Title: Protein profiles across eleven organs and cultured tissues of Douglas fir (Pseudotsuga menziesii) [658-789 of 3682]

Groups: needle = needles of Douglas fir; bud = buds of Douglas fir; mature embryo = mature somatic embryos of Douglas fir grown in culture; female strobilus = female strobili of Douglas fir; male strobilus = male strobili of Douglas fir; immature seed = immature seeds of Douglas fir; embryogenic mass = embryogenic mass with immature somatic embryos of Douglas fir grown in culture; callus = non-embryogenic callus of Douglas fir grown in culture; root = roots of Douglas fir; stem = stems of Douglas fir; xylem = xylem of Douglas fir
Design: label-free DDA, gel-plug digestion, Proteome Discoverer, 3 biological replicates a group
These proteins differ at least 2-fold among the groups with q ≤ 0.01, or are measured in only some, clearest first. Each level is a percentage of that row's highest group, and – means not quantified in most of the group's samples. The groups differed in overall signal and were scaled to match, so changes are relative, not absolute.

Id	Name	needle	bud	mature embryo	female strobilus	male strobilus	immature seed	embryogenic mass	callus	root	stem	xylem
PSME_00019295-RA	probable inactive receptor kinase At2g26730	10	49	21	55	56	5	44	95	100	43	93
PSME_00032633-RA	titin-like isoform X1	100	4	2	23	–	–	1	–	–	32	–
PSME_00006535-RA		33	14	47	14	12	45	6	45	9	37	100
PSME_00015334-RA	probable mannitol dehydrogenase isoform X2	–	<1	5	2	1	100	<1	<1	<1	–	–
PSME_00000046-RA	sucrose synthase 2	100	50	13	44	23	8	12	12	12	81	50
PSME_00005803-RA	chlorophyll a-b binding protein CP29.1, chloroplastic-like	100	3	–	6	2	–	–	–	–	17	–
PSME_00030002-RA	phospho-2-dehydro-3-deoxyheptonate aldolase 2, chloroplastic	13	85	10	85	23	8	8	8	100	10	47
PSME_00015000-RA	villin-3	7	24	100	57	11	61	3	2	62	8	–
PSME_00008851-RA	endoglucanase 6	3	50	4	100	37	–	5	14	33	24	–
PSME_00032222-RA	50S ribosomal protein L13, chloroplastic	100	15	11	23	3	16	1	8	–	9	48
PSME_00019500-RA	aspartic proteinase A1-like	100	12	73	7	19	73	64	89	12	74	91
PSME_00033842-RA	eukaryotic translation initiation factor 3 subunit J-like	7	25	9	22	21	6	4	2	14	8	100
PSME_00022113-RA	diaminopimelate decarboxylase 1, chloroplastic	39	31	21	23	3	20	23	26	27	33	100
PSME_00053936-RA	not_annotated	–	4	1	9	11	–	5	3	6	100	–
PSME_00049805-RA		2	–	100	1	28	5	3	<1	–	2	6
PSME_00011204-RA	alcohol dehydrogenase 1-like	100	6	17	1	6	7	13	14	2	6	–
PSME_00005427-RA	probable glycerophosphoryl diester phosphodiesterase 2	–	30	31	31	16	3	<1	100	11	4	8
PSME_00000833-RA	villin-4	4	14	4	33	17	–	37	100	61	14	3
PSME_00028556-RA	putative formamidase C869.04 isoform X3	100	15	10	9	11	4	2	19	9	87	78
PSME_00029562-RA	ATP synthase CF0 B chain (chloroplast)	100	–	–	–	6	13	<1	1	–	41	–
PSME_00044770-RA	40S ribosomal protein S11 isoform X2	38	83	84	100	11	82	46	19	47	14	2
PSME_00001565-RA	probable phospholipid hydroperoxide glutathione peroxidase	100	6	5	6	8	–	2	5	4	19	3
PSME_00046692-RA	LOW QUALITY PROTEIN: putative amidase C869.01	2	2	<1	1	–	2	–	100	<1	22	2
PSME_00007725-RA	cell division cycle protein 48 homolog	100	67	34	72	81	50	54	22	88	60	6
PSME_00030188-RA	probable ribokinase	–	4	27	–	100	26	–	1	–	6	–
PSME_00053853-RA	ABA-inducible protein PHV A1-like	22	–	100	–	51	–	4	1	2	64	–
PSME_00023779-RA	probable phospholipid hydroperoxide glutathione peroxidase	48	6	14	7	5	34	11	23	3	36	100
PSME_00005341-RA	chaperone protein ClpB1	3	–	100	–	<1	54	2	6	35	6	2
PSME_00012836-RA	intracellular hyaluronan-binding protein 4 isoform X1	–	7	100	7	4	29	90	43	2	–	–
PSME_00034631-RA		70	–	–	<1	–	–	–	<1	–	100	–
PSME_00002291-RA	60S ribosomal protein L27a-3	19	87	89	78	45	100	47	6	30	6	2
PSME_00033093-RA	laccase-12	–	–	–	–	1	–	61	100	14	<1	–
PSME_00005109-RA	probable linoleate 9S-lipoxygenase 5	100	30	3	19	6	–	11	53	3	4	–
PSME_00001882-RA	chloroplast stem-loop binding protein of 41 kDa b, chloroplastic isoform X2	100	1	<1	<1	<1	<1	–	<1	<1	15	9
PSME_00000013-RA	G-type lectin S-receptor-like serine/threonine-protein kinase At1g34300	17	1	15	–	–	–	35	100	7	5	95
PSME_00005640-RA	glutathione peroxidase, putative	4	8	10	6	6	15	11	19	14	22	100
PSME_00024203-RA	ubiquitin-like modifier-activating enzyme atg7	100	10	9	16	12	10	7	17	13	30	34
PSME_00009333-RA	UBP1-associated protein 2B-like	5	100	54	48	18	26	35	12	27	10	4
PSME_00041420-RA	heterogeneous nuclear ribonucleoprotein A2 homolog 1	19	–	100	–	2	6	59	53	2	7	5
PSME_00055066-RA	non-specific lipid-transfer protein 8	–	–	–	–	100	–	–	<1	–	<1	–
PSME_00010785-RA	10 kDa chaperonin-like	66	100	33	46	19	4	32	40	52	38	11
PSME_00000629-RA	chorismate synthase, chloroplastic isoform X2	43	54	9	56	34	7	13	11	61	20	100
PSME_00038635-RA	TOM1-like protein 2	8	8	4	6	11	100	5	6	31	9	20
PSME_00001080-RA	probable beta-D-xylosidase 5	32	–	2	8	13	–	–	100	20	30	–
PSME_00049784-RA	light-regulated protein	100	6	2	8	4	–	–	5	–	50	10
PSME_00001081-RA	porphobilinogen deaminase, chloroplastic-like isoform X3	100	28	2	53	17	67	6	3	3	23	6
PSME_00026776-RA	aspartic proteinase nepenthesin-1	34	2	–	–	–	–	1	2	<1	31	100
PSME_00050078-RA	small heat shock protein, chloroplastic-like	2	1	8	–	<1	1	<1	3	8	<1	100
PSME_00016514-RA	DNA replication licensing factor MCM5	–	100	44	36	2	–	56	10	10	–	–
PSME_00038090-RA	probable carboxylesterase 15	100	2	–	1	–	–	–	–	–	30	34
PSME_00021229-RA	anthocyanidin reductase	18	47	52	27	14	36	2	100	47	14	–
PSME_00020175-RA	uninformative	71	15	–	20	14	10	–	3	7	75	100
PSME_00010153-RA		100	<1	14	–	–	<1	–	4	<1	<1	–
PSME_00023714-RA	knob-associated histidine-rich protein-like	–	2	–	100	6	3	1	1	<1	3	–
PSME_00040941-RA	endoglucanase 20 isoform X2	11	–	2	–	100	25	<1	<1	1	78	–
PSME_00002107-RA	DNA replication licensing factor MCM3	9	74	29	41	13	100	51	36	22	16	8
PSME_00025265-RA	ankyrin repeat domain-containing protein 2	61	19	8	18	16	4	3	3	7	44	100
PSME_00016707-RA	ubiquitin-activating enzyme E1 2	8	9	8	5	4	14	5	5	5	100	36
PSME_00000557-RA	vacuolar-processing enzyme	2	7	44	7	100	28	7	3	5	3	–
PSME_00041528-RA	zeaxanthin epoxidase, chloroplastic isoform X3	100	5	–	16	8	–	2	5	4	69	11
PSME_00031912-RA	bifunctional L-3-cyanoalanine synthase/cysteine synthase 2, mitochondrial isoform X1	11	2	2	3	11	–	4	100	18	20	–
PSME_00000781-RA	DNA gyrase subunit A	13	35	27	33	15	23	100	83	8	21	3
PSME_00048787-RA	peroxidase 40	100	–	–	16	26	–	2	5	–	35	–
PSME_00004334-RA	dentin sialophosphoprotein-like isoform X4	1	34	100	39	10	36	32	65	–	2	2
PSME_00002410-RA	4-hydroxy-3-methylbut-2-enyl diphosphate reductase, chloroplastic-like	19	20	11	100	3	18	14	2	8	15	14
PSME_00022125-RA	12-oxophytodienoate reductase 2-like isoform X1	14	2	–	4	14	–	9	12	100	6	–
PSME_00026772-RA		1	5	13	1	3	100	<1	6	35	15	8
PSME_00053539-RA	17.6 kDa class I heat shock protein 2-like	3	–	3	–	2	100	–	1	5	9	27
PSME_00049835-RA	uninformative	–	–	35	–	–	–	100	1	6	7	–
PSME_00038375-RA	receptor-like protein kinase THESEUS 1	–	2	–	2	13	12	100	4	18	3	3
PSME_00017907-RA	lysM domain-containing GPI-anchored protein 1 isoform X1	5	46	31	33	19	21	100	87	40	11	62
PSME_00036306-RA	basic 7S globulin 2 precursor small subunit, putative	<1	–	28	–	–	–	17	100	<1	–	<1
PSME_00005832-RA	NADP-dependent malic enzyme isoform X1	29	52	13	100	72	–	62	9	31	4	2
PSME_00007510-RA	GDSL esterase/lipase At4g01130-like	–	12	4	33	30	4	6	17	100	29	49
PSME_00027247-RA	nuclear autoantigenic sperm protein	11	100	44	54	37	6	37	30	26	23	40
PSME_00034140-RA	probable polygalacturonase isoform X2	3	5	10	3	13	2	21	13	4	31	100
PSME_00022064-RA	cyprosin	59	18	100	13	67	4	61	14	31	34	5
PSME_00011847-RA	Threonine aldolase 1 isoform 5	–	–	6	–	2	100	2	2	3	4	6
PSME_00046440-RA	RNA polymerase II transcriptional coactivator KIWI	1	6	2	2	1	100	<1	1	2	2	<1
PSME_00019004-RA	LOW QUALITY PROTEIN: GDSL esterase/lipase At4g01130	3	–	–	–	–	–	<1	–	100	–	–
PSME_00038471-RA	Signal recognition particle 54 kDa protein	100	4	–	7	1	–	–	–	–	7	–
PSME_00040287-RA	26S proteasome non-ATPase regulatory subunit 1 homolog A-like	6	44	74	62	61	100	79	28	23	34	4
PSME_00018305-RA	probable nucleoredoxin 1	2	6	10	4	4	23	5	100	6	6	2
PSME_00001342-RA	beta-galactosidase 8	–	–	–	–	–	–	<1	100	–	–	–
PSME_00021084-RA	cysteine proteinase RD21a-like	17	13	18	15	51	–	100	50	40	9	4
PSME_00000878-RA	Uncharacterized protein isoform 2	100	8	3	7	5	4	5	12	4	7	–
PSME_00002525-RA	aldehyde dehydrogenase family 2 member B7, mitochondrial-like	100	–	–	<1	–	6	<1	10	<1	6	<1
PSME_00021528-RA	cytochrome b5	3	18	2	28	22	20	40	27	100	10	16
PSME_00002360-RA	lactoylglutathione lyase	58	57	10	23	18	37	5	2	18	53	100
PSME_00054246-RA	protein fluG isoform X2	34	–	96	2	–	24	43	100	78	9	–
PSME_00004026-RA	alanine:glyoxylate aminotransferase 2 family protein	–	14	26	13	100	37	16	4	54	11	2
PSME_00005312-RA	proteinaceous RNase P 1, chloroplastic/mitochondrial-like	8	29	51	17	100	32	18	2	5	4	2
PSME_00013867-RA	nucleosome assembly protein family	7	42	34	22	15	100	22	14	16	13	5
PSME_00049325-RA	protein SRG1-like	–	1	2	5	5	16	3	–	100	5	1
PSME_00021882-RA	auxin-induced protein PCNT115-like isoform X1	100	–	–	–	–	–	–	<1	2	2	–
PSME_00050230-RA	Uncharacterized oxidoreductase	81	19	31	32	100	16	11	2	49	37	16
PSME_00047882-RA	14-3-3-like protein	2	12	6	18	18	41	77	100	42	8	19
PSME_00055366-RA	glycine-rich RNA-binding, abscisic acid-inducible protein isoform X1	–	3	100	3	–	22	73	36	–	–	–
PSME_00032248-RA	probable mannitol dehydrogenase	89	40	15	78	100	19	15	14	17	24	10
PSME_00038945-RA	UPF0603 protein At1g54780, chloroplastic	100	2	–	9	3	–	<1	–	2	28	–
PSME_00025431-RA	probable LRR receptor-like serine/threonine-protein kinase At1g56130	21	1	20	–	–	100	19	16	–	–	–
PSME_00032055-RA	glyceraldehyde-3-phosphate dehydrogenase A, chloroplastic-like	100	2	–	16	2	–	–	–	–	30	5
PSME_00001475-RA	T-complex protein 1 subunit zeta	6	26	28	34	22	100	77	60	22	15	3
PSME_00011481-RA	late embryogenesis abundant protein Lea14-A	11	12	26	6	43	37	9	14	4	48	100
PSME_00020687-RA	Periplasmic beta-glucosidase	100	3	14	2	6	4	81	21	24	8	4
PSME_00018462-RA	NtPRp27-like protein precursor	100	<1	32	–	1	4	25	20	5	3	<1
PSME_00008320-RA	probable pectinesterase/pectinesterase inhibitor 51	4	2	3	1	2	–	2	5	2	25	100
PSME_00048542-RA	peroxidase 17-like	20	12	3	4	14	3	–	8	3	100	47
PSME_00011666-RA	Senescence/dehydration-associated protein-related isoform 3	69	15	4	14	1	17	13	28	30	68	100
PSME_00008265-RA	alpha carbonic anhydrase 7-like	6	5	<1	3	2	3	<1	100	–	4	18
PSME_00020464-RA	phosphoglycerate kinase	57	2	81	–	13	83	19	100	37	82	62
PSME_00036238-RA	aspartic proteinase nepenthesin-2-like	47	3	–	12	2	–	2	11	–	100	90
PSME_00004775-RA	peptide methionine sulfoxide reductase A1-like	55	20	11	28	40	38	8	14	19	37	100
PSME_00005757-RA	3-ketoacyl-CoA reductase 1 isoform 1	–	5	9	9	19	37	9	100	7	14	10
PSME_00037794-RA	germin-like protein subfamily 1 member 13-like	100	4	<1	6	6	–	–	27	<1	30	–
PSME_00024754-RA	probable beta-D-xylosidase 7	4	69	51	78	61	21	8	100	52	14	38
PSME_00015272-RA	DNA-binding family protein	3	15	30	–	46	74	100	83	43	8	10
PSME_00000209-RA	ATP-citrate synthase beta chain protein 2	59	58	10	100	42	22	18	9	58	23	37
PSME_00000104-RA	glutamate decarboxylase 1	–	2	95	4	42	100	7	–	5	–	3
PSME_00012043-RA	aldose 1-epimerase family protein	9	13	15	11	35	25	6	8	16	15	100
PSME_00006331-RA	18.1 kDa class I heat shock protein-like	–	<1	<1	–	5	100	<1	–	2	2	21
PSME_00045591-RA	basic blue protein-like	–	1	5	2	1	26	–	58	100	–	–
PSME_00004725-RA	beta-fructofuranosidase, insoluble isoenzyme CWINV1 isoform X1	–	–	100	–	92	24	31	1	5	8	–
PSME_00033349-RA	ribosomal protein L7Ae/L30e/S12e/Gadd45 family protein	45	100	45	92	44	79	42	23	88	43	5
PSME_00012237-RA	NADPH--cytochrome P450 reductase-like	100	49	24	77	92	51	25	8	53	37	26
PSME_00007668-RA	S-formylglutathione hydrolase	29	11	24	10	24	35	8	19	13	35	100
PSME_00013997-RA	L-ascorbate oxidase homolog	3	–	4	4	100	8	65	<1	<1	–	<1
PSME_00022410-RA	cysteine-rich repeat secretory protein 15-like isoform X2	24	–	–	–	–	<1	–	–	–	100	4
PSME_00006764-RA	short-chain dehydrogenase reductase 2a-like	7	2	32	–	100	9	1	8	<1	2	4
PSME_00021323-RA	probable fructokinase-1	<1	4	1	8	17	7	100	6	5	<1	8
PSME_00013240-RA	NADP-dependent malic enzyme	100	5	35	–	19	7	14	42	5	37	42
PSME_00041840-RA	serine hydroxymethyltransferase 4	46	26	87	12	8	77	27	23	36	51	100